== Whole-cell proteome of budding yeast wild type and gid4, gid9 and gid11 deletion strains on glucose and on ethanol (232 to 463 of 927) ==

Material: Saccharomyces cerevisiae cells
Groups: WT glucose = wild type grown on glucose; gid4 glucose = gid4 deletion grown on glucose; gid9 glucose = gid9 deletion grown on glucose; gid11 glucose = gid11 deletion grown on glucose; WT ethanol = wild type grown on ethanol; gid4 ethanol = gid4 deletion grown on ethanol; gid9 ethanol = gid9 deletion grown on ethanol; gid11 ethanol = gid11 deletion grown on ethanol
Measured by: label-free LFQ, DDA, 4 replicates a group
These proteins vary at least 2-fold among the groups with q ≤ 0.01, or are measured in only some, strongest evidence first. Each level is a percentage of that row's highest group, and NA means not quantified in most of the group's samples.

gene	protein	WT glucose	gid4 glucose	gid9 glucose	gid11 glucose	WT ethanol	gid4 ethanol	gid9 ethanol	gid11 ethanol
PRC1	Carboxypeptidase Y	29	30	34	32	84	90	87	100
FKS1	1,3-beta-glucan synthase component FKS1	95	99	100	99	36	34	32	30
DRE2	Fe-S cluster assembly protein DRE2	70	76	100	84	NA	7	8	10
SAM4	Homocysteine S-methyltransferase 2	100	92	79	61	28	29	28	27
YNL115C	Uncharacterized vacuolar membrane protein YNL115C	27	27	26	26	85	82	82	100
LEU1	3-isopropylmalate dehydratase	65	94	100	69	39	40	40	34
COA6	Cytochrome c oxidase assembly factor 6	19	21	23	21	80	93	92	100
FCY1	Cytosine deaminase	93	100	88	73	31	33	31	20
ATG7	Ubiquitin-like modifier-activating enzyme ATG7	14	20	21	26	91	83	90	100
YBR056W	Uncharacterized glycosyl hydrolase YBR056W	34	31	30	35	88	86	80	100
APA1	Protein APA1	98	100	94	79	34	36	37	33
YEF3	Elongation factor 3A	95	100	99	95	38	38	36	34
CBP4	Assembly factor CBP4	17	14	17	20	100	83	86	88
LTP1	Low molecular weight phosphotyrosine protein phosphatase	100	99	86	73	22	27	35	39
SHE4	SWI5-dependent HO expression protein 4	16	31	28	24	99	87	97	100
ACS2	Acetyl-coenzyme A synthetase 2	37	38	39	40	80	77	100	98
GTT1	Glutathione S-transferase 1	31	28	27	29	82	83	81	100
FBP26	Fructose-2,6-bisphosphatase	21	15	22	19	89	91	100	96
POS5	NADH kinase POS5, mitochondrial	19	21	17	18	69	87	89	100
COX15	Heme A synthase COX15	29	27	28	28	93	93	89	100
DIM1	Dimethyladenosine transferase	78	100	88	73	27	28	27	23
YLR413W	Cell membrane protein YLR413W	100	96	79	75	NA	18	14	16
CYC3	Holocytochrome-c synthase	25	19	20	30	100	92	91	99
ERG11	Lanosterol 14-alpha demethylase CYP51	100	91	94	100	37	36	34	36
GID7	GID complex subunit 7	24	16	19	21	83	64	100	99
MDH3	Malate dehydrogenase, peroxisomal	40	39	38	39	95	87	94	100
ATP12	Protein ATP12, mitochondrial	31	35	27	42	95	90	100	90
ETT1	Enhancer of translation termination 1	92	95	100	98	34	34	35	40
SSB1	Ribosome-associated molecular chaperone SSB1	87	93	100	92	29	29	27	28
KRS1	Lysine--tRNA ligase, cytoplasmic	94	98	100	92	44	45	42	43
ADO1	Adenosine kinase	100	94	82	69	35	35	36	33
PHO81	Phosphate system positive regulatory protein PHO81	15	18	15	19	90	79	92	100
NOG2	Nucleolar GTP-binding protein 2	97	96	100	91	19	20	15	11
URA4	Dihydroorotase	88	100	95	84	34	33	34	34
NSA2	Ribosome biogenesis protein NSA2	99	100	97	94	29	27	29	25
MIC19	MICOS complex subunit MIC19	27	28	29	32	92	100	87	94
COX14	Cytochrome c oxidase assembly protein COX14	29	22	19	27	85	84	95	100
HIS4	Histidine biosynthesis trifunctional protein	72	98	100	74	37	42	33	42
MSP1	Outer mitochondrial transmembrane helix translocase	27	30	31	26	100	99	96	97
AIM2	Protein AIM2	41	41	38	39	98	100	98	100
YCR051W	Ankyrin repeat-containing protein YCR051W	100	100	94	79	35	33	30	28
URA7	CTP synthase 1	88	95	100	91	38	38	37	37
SNX4	Sorting nexin-4	10	16	16	15	88	99	93	100
NOP4	Nucleolar protein 4	70	100	95	71	24	11	13	NA
APT1	Adenine phosphoribosyltransferase 1	100	99	89	71	37	38	33	32
NUG1	Nuclear GTP-binding protein NUG1	97	100	100	95	41	42	42	38
MRPL38	Large ribosomal subunit protein uL14m	24	24	29	29	100	99	89	88
GCG1	Glutathione-specific gamma-glutamylcyclotransferase	100	99	81	81	26	31	36	36
EMI2	Putative glucokinase-2	46	38	38	46	86	82	90	100
MAE1	NAD-dependent malic enzyme, mitochondrial	49	100	99	51	37	44	41	39
TMA19	Translationally-controlled tumor protein homolog	94	100	92	81	39	39	36	38
OPI10	Protein OPI10	11	16	NA	15	73	74	70	100
YGR127W	Uncharacterized protein YGR127W	NA	15	25	33	94	89	100	97
MAM33	Mitochondrial acidic protein MAM33	35	35	35	38	100	96	89	89
RBG1	Ribosome-interacting GTPase 1	96	99	100	79	37	40	43	34
MCM3	DNA replication licensing factor MCM3	85	90	94	100	25	27	20	18
IMD2	Inosine-5'-monophosphate dehydrogenase 2	77	88	100	69	30	28	36	24
MEF1	Elongation factor G, mitochondrial	37	36	36	40	100	93	87	86
AFG3	Mitochondrial inner membrane m-AAA protease component YTA10	27	16	23	19	100	94	97	81
MAP1	Methionine aminopeptidase 1	93	100	93	84	33	36	35	31
ATP14	ATP synthase subunit H, mitochondrial	17	16	18	34	97	97	100	74
YKL033W-A	Probable pseudouridine-5'-phosphatase YKL033W-A	100	87	76	70	37	39	38	35
YHB1	Flavohemoprotein	41	39	37	36	100	98	88	98
ENO2	Enolase 2	93	100	95	95	39	39	36	43
IMD4	Inosine-5'-monophosphate dehydrogenase 4	91	91	96	100	38	36	32	34
ADH3	Alcohol dehydrogenase 3, mitochondrial	35	42	42	34	91	91	100	83
SCS7	Ceramide very long chain fatty acid hydroxylase SCS7	90	100	90	97	30	28	29	31
ARA2	D-arabinose 1-dehydrogenase	31	36	31	25	81	88	82	100
TPK2	cAMP-dependent protein kinase type 2	21	22	24	27	74	79	71	100
GLN1	Glutamine synthetase	90	100	100	89	35	39	43	44
RSM19	Small ribosomal subunit protein uS19m	26	20	24	28	100	86	82	85
GRE3	NADPH-dependent aldose reductase GRE3	38	35	34	39	82	79	81	100
RLP24	Ribosome biogenesis protein RLP24	82	86	100	97	30	40	33	25
PDR5	Pleiotropic ABC efflux transporter of multiple drugs	100	97	97	69	NA	14	NA	NA
ARG1	Argininosuccinate synthase	86	97	100	80	39	42	35	42
CUB1	Cu(2+) suppressing and bleomycin sensitive protein 1	42	40	43	43	93	92	89	100
NOP13	Nucleolar protein 13	94	99	100	95	40	43	38	33
GIN4	Serine/threonine-protein kinase GIN4	100	81	92	85	33	33	41	13
MPC1	Mitochondrial pyruvate carrier 1	32	25	26	28	100	98	87	92
RPL12B/RPL12A	Large ribosomal subunit protein uL11B	100	89	89	85	41	41	39	38
ARA1	D-arabinose dehydrogenase [NAD(P)+] heavy chain	42	43	43	44	98	96	100	100
AIM39	Altered inheritance of mitochondria protein 39, mitochondrial	17	19	NA	28	94	93	86	100
MDV1	Mitochondrial division protein 1	20	NA	12	14	90	100	89	77
YME2	Mitochondrial escape protein 2	27	26	31	32	89	91	77	100
ROK1	ATP-dependent RNA helicase ROK1	100	99	99	84	29	33	47	16
RPA135	DNA-directed RNA polymerase I subunit RPA135	98	93	100	96	37	35	38	39
TPK1	cAMP-dependent protein kinase type 1	19	26	18	19	76	73	81	100
CCS1	Superoxide dismutase 1 copper chaperone	92	100	93	79	39	41	38	39
HCH1	Hsp90 co-chaperone HCH1	100	97	86	74	37	37	36	38
PYK2	Pyruvate kinase 2	41	39	38	45	95	92	94	100
RPA49	DNA-directed RNA polymerase I subunit RPA49	90	85	93	100	37	36	40	36
SCO2	Protein SCO2, mitochondrial	21	27	28	34	97	97	86	100
MAK5	ATP-dependent RNA helicase MAK5	96	98	100	89	37	40	43	31
MSS51	Protein MSS51, mitochondrial	37	40	40	43	100	94	93	92
GUA1	GMP synthase [glutamine-hydrolyzing]	98	100	98	98	44	45	47	44
RRB1	Ribosome assembly protein RRB1	96	93	100	92	42	47	44	38
HIS1	ATP phosphoribosyltransferase	83	100	99	89	37	38	37	43
BMS1	Ribosome biogenesis protein BMS1	89	97	100	77	26	33	19	11
URA6	Uridylate kinase	100	100	90	78	41	40	40	38
RPL9A	Large ribosomal subunit protein uL6A	90	100	96	93	30	31	31	28
BNA6	Nicotinate-nucleotide pyrophosphorylase [carboxylating]	35	35	34	38	88	83	88	100
YGL039W	Putative uncharacterized oxidoreductase YGL039W	95	100	90	57	24	24	34	34
MIS1	C-1-tetrahydrofolate synthase, mitochondrial	97	100	98	91	44	47	52	41
MNN1	Alpha-1,3-mannosyltransferase MNN1	100	93	88	88	18	22	19	32
MRPS17	Small ribosomal subunit protein uS17m	40	39	41	40	100	95	95	98
MGM1	Dynamin-like GTPase MGM1, mitochondrial	28	19	14	16	87	100	76	96
RIB4	6,7-dimethyl-8-ribityllumazine synthase	95	100	87	82	34	35	37	40
RAS1	Ras-like protein 1	82	100	96	92	22	37	35	28
MRPS16	Small ribosomal subunit protein bS16m	NA	24	30	32	100	90	96	98
SOK1	Protein SOK1	27	26	28	37	80	74	90	100
RSM23	Small ribosomal subunit protein mS29	47	42	45	50	100	100	96	99
YBL029C-A	UPF0768 protein YBL029C-A	NA	15	20	NA	87	96	85	100
THR4	Threonine synthase	100	100	97	79	43	47	46	42
ATG40	Autophagy-related protein 40	25	23	29	17	97	84	78	100
ADH6	NADP-dependent alcohol dehydrogenase 6	100	94	84	76	52	42	39	39
YKL091C	CRAL-TRIO domain-containing protein YKL091C	20	16	18	18	53	62	89	100
RPS1B	Small ribosomal subunit protein eS1B	85	94	100	97	41	43	44	40
AYR1	NADPH-dependent 1-acyldihydroxyacetone phosphate reductase	41	40	40	47	94	91	92	100
ARB1	ABC transporter ATP-binding protein ARB1	100	99	99	94	48	49	47	49
AIM18	Altered inheritance of mitochondria protein 18, mitochondrial	28	30	27	27	87	86	90	100
GND1	6-phosphogluconate dehydrogenase, decarboxylating 1	100	97	96	99	49	48	48	49
AHP1	Peroxiredoxin AHP1	93	100	88	71	38	38	33	43
FPR4	FK506-binding protein 4	97	100	95	96	36	42	41	35
DED1	ATP-dependent RNA helicase DED1	93	90	100	90	41	44	47	37
GDA1	Guanosine-diphosphatase	97	100	98	99	50	53	48	40
HEM2	Delta-aminolevulinic acid dehydratase	43	44	43	45	100	93	86	96
DBP3	ATP-dependent RNA helicase DBP3	98	100	96	99	37	39	49	36
REI1	Cytoplasmic 60S subunit biogenesis factor REI1	87	100	93	99	29	25	25	25
RKI1	Ribose-5-phosphate isomerase	42	45	43	43	95	100	95	97
HAM1	Inosine triphosphate pyrophosphatase	94	100	85	71	40	40	38	36
MES1	Methionine--tRNA ligase, cytoplasmic	94	99	100	94	46	48	45	45
CYS3	Cystathionine gamma-lyase	92	100	99	96	45	46	44	43
UBC8	Ubiquitin-conjugating enzyme E2-24 kDa	NA	NA	13	NA	68	70	100	76
ASP1	L-asparaginase 1	86	100	95	94	45	48	46	41
RML2	Large ribosomal subunit protein uL2m	27	32	41	35	87	100	83	91
MRP20	Large ribosomal subunit protein uL23m	36	32	43	37	82	100	92	83
YCR087C-A	UPF0743 protein YCR087C-A	88	94	100	91	31	41	41	22
NAM9	Small ribosomal subunit protein uS4m	43	26	33	40	94	98	95	100
RFS1	Protein RFS1	51	49	44	49	100	97	98	93
MRP13	Small ribosomal subunit protein mS27	36	34	36	39	100	94	90	90
BNA4	Kynurenine 3-monooxygenase	28	25	29	33	100	100	72	89
RPL16B	Large ribosomal subunit protein uL13B	92	100	98	94	48	51	49	43
EMP70	Transmembrane 9 superfamily member 1	100	98	92	92	48	45	42	41
ASC1	Small ribosomal subunit protein RACK1	97	100	96	89	45	46	48	42
MRP7	Large ribosomal subunit protein bL27m	43	39	46	41	100	98	95	92
SDS22	Protein phosphatase 1 regulatory subunit SDS22	46	46	45	45	90	94	88	100
RSM24	Small ribosomal subunit protein mS35	41	38	39	45	98	100	99	92
ATP10	Mitochondrial ATPase complex subunit ATP10	NA	NA	NA	23	82	86	83	100
UBP15	Ubiquitin carboxyl-terminal hydrolase 15	43	43	43	46	91	94	95	100
LEU9	2-isopropylmalate synthase 2, mitochondrial	93	100	98	87	38	39	30	34
MRP8	Uncharacterized protein MRP8	38	38	42	45	91	94	100	100
ECT1	Ethanolamine-phosphate cytidylyltransferase	100	97	78	70	38	33	44	40
LAP2	Leucine aminopeptidase 2	50	50	52	50	94	94	94	100
FMP52	Protein FMP52, mitochondrial	42	44	42	45	100	98	95	97
RPL37A	Large ribosomal subunit protein eL37A	92	84	100	89	35	39	36	33
CBP6	Cytochrome B pre-mRNA-processing protein 6	31	25	26	28	97	100	84	86
TPA1	Prolyl 3,4-dihydroxylase TPA1	96	96	100	91	47	51	47	47
RPP0	Large ribosomal subunit protein uL10	98	99	100	95	50	50	48	45
YJL068C	S-formylglutathione hydrolase	46	46	43	49	100	98	100	96
ACO2	Homocitrate dehydratase, mitochondrial	91	100	99	93	51	49	46	42
ENP1	Essential nuclear protein 1	94	100	95	99	44	41	45	40
HRI1	Protein HRI1	93	100	88	80	47	48	47	51
CBP3	Protein CBP3, mitochondrial	39	37	36	46	97	100	88	93
AFG1	Protein AFG1	40	42	43	41	96	91	99	100
RPS4B/RPS4A	Small ribosomal subunit protein eS4B	99	100	97	92	49	50	47	43
YBR241C	Probable metabolite transport protein YBR241C	22	18	21	24	76	70	80	100
RPL37B	Large ribosomal subunit protein eL37B	95	87	100	98	36	35	37	35
MDG1	Signal transduction protein MDG1	28	29	26	35	92	100	92	90
MRT4	Ribosome assembly factor MRT4	98	98	100	100	47	52	46	46
BCY1	cAMP-dependent protein kinase regulatory subunit	51	47	48	52	97	92	95	100
MAK16	Protein MAK16	100	77	84	76	21	38	29	27
ASN1	Asparagine synthetase [glutamine-hydrolyzing] 1	79	100	98	73	44	52	50	51
ERG1	Squalene epoxidase ERG1	86	88	81	100	42	42	38	48
MRPL10	Large ribosomal subunit protein uL15m	32	37	33	28	100	83	89	91
SYO1	Synchronized import protein 1	91	94	100	84	41	37	38	30
PGA3	Plasma membrane-associated coenzyme Q6 reductase PGA3	95	96	100	97	48	45	43	47
DYS1	Deoxyhypusine synthase	93	98	100	94	48	49	44	50
CCP1	Cytochrome c peroxidase, mitochondrial	46	51	47	42	88	91	93	100
PMU1	Probable phosphoglycerate mutase PMU1	96	100	89	74	43	41	41	44
AGP1	General amino acid permease AGP1	NA	28	30	34	88	100	76	88
RIX1	Pre-rRNA-processing protein RIX1	100	96	99	90	46	47	47	40
COA1	Cytochrome c oxidase assembly factor 1	28	27	27	36	94	100	80	89
ALT1	Alanine aminotransferase, mitochondrial	47	51	55	50	93	96	100	92
SPE3	Spermidine synthase SPE3	99	100	91	84	50	51	52	45
CDC19	Pyruvate kinase 1	97	98	98	100	48	51	47	53
SAM2	S-adenosylmethionine synthase 2	90	100	98	89	48	53	45	43
LEU2	3-isopropylmalate dehydrogenase	100	94	89	81	58	47	42	45
WRS1	Tryptophan--tRNA ligase, cytoplasmic	95	97	100	99	48	50	49	50
GIS2	Zinc finger protein GIS2	86	88	100	76	41	47	37	24
MRPS8	Small ribosomal subunit protein uS8m	47	42	38	40	94	100	94	100
TKL2	Transketolase 2	8	17	NA	8	51	45	51	100
PUS1	tRNA pseudouridine synthase 1	96	100	99	99	51	52	50	49
TOP2	DNA topoisomerase 2	81	75	100	80	19	26	37	22
KRE33	RNA cytidine acetyltransferase	96	100	100	95	46	52	48	45
MIC26	MICOS subunit MIC26	42	41	38	44	96	99	87	100
PHB1	Prohibitin-1	48	48	45	46	96	100	90	93
MRPL9	Large ribosomal subunit protein uL3m	30	30	26	39	95	99	80	100
MRPS35	Small ribosomal subunit protein mS45	42	35	39	43	96	100	95	95
PDC1	Pyruvate decarboxylase isozyme 1	93	100	99	93	47	46	45	53
URA8	CTP synthase 2	47	48	51	54	91	92	89	100
NOP7	Pescadillo homolog	100	95	95	84	34	40	38	32
MRPL22	Large ribosomal subunit protein uL22m	51	41	41	43	100	100	99	94
NUP60	Nucleoporin NUP60	95	100	95	93	36	48	48	43
RIM1	Single-stranded DNA-binding protein RIM1, mitochondrial	37	38	40	43	86	78	91	100
ATG33	Autophagy-related protein 33	20	NA	NA	23	100	91	74	81
HPT1	Hypoxanthine-guanine phosphoribosyltransferase	82	100	95	75	43	48	45	50
CDC60	Leucine--tRNA ligase, cytoplasmic	94	100	99	93	55	56	52	50
VAR1	Small ribosomal subunit protein uS3m	35	28	26	31	96	100	83	99
GLT1	Glutamate synthase [NADH]	88	95	100	91	54	55	66	46
COQ11	MIOREX complex component 2	38	43	41	47	100	89	88	98
RPL18B/RPL18A	Large ribosomal subunit protein eL18B	100	85	85	77	46	48	47	43
MRPL8	Large ribosomal subunit protein bL17m	41	42	40	52	97	97	96	100
NOP1	rRNA 2'-O-methyltransferase fibrillarin	100	96	94	90	42	52	48	44
RDL1	Thiosulfate:glutathione sulfurtransferase	48	47	39	41	86	98	100	88
FMP32	Protein FMP32, mitochondrial	34	36	29	36	82	95	79	100
PHO88	SRP-independent targeting protein 3	92	100	100	89	46	49	43	46
MIC12	MICOS complex subunit MIC12	17	NA	NA	NA	100	92	83	95
MRPL7	Large ribosomal subunit protein uL5m	24	26	32	30	100	68	81	75
SWH1	Oxysterol-binding protein homolog 1	49	47	44	49	97	95	97	100
PHB2	Prohibitin-2	51	52	49	50	94	100	89	97
APE4	Aspartyl aminopeptidase 4	49	48	48	47	100	92	91	89
ARG5,6	Protein ARG5,6, mitochondrial	90	97	100	91	48	52	42	53
UGO1	Mitochondrial fusion and transport protein UGO1	27	NA	NA	NA	100	89	81	97
NOP12	Nucleolar protein 12	100	91	86	83	49	50	49	38
RNR2	Ribonucleoside-diphosphate reductase small chain 1	51	50	53	52	96	97	100	95
SSB2	Ribosome-associated molecular chaperone SSB2	90	96	100	88	43	41	41	37
SEC53	Phosphomannomutase	98	100	94	92	50	50	53	45
SAP155	SIT4-associating protein SAP155	45	46	46	47	100	97	96	91
RRP12	Ribosomal RNA-processing protein 12	94	94	100	94	48	49	48	44
ERB1	Ribosome biogenesis protein ERB1	98	91	93	100	50	55	52	46
SPB1	27S pre-rRNA (guanosine(2922)-2'-O)-methyltransferase	100	93	94	100	41	33	28	30
RPF1	Ribosome production factor 1	98	100	97	94	42	46	42	33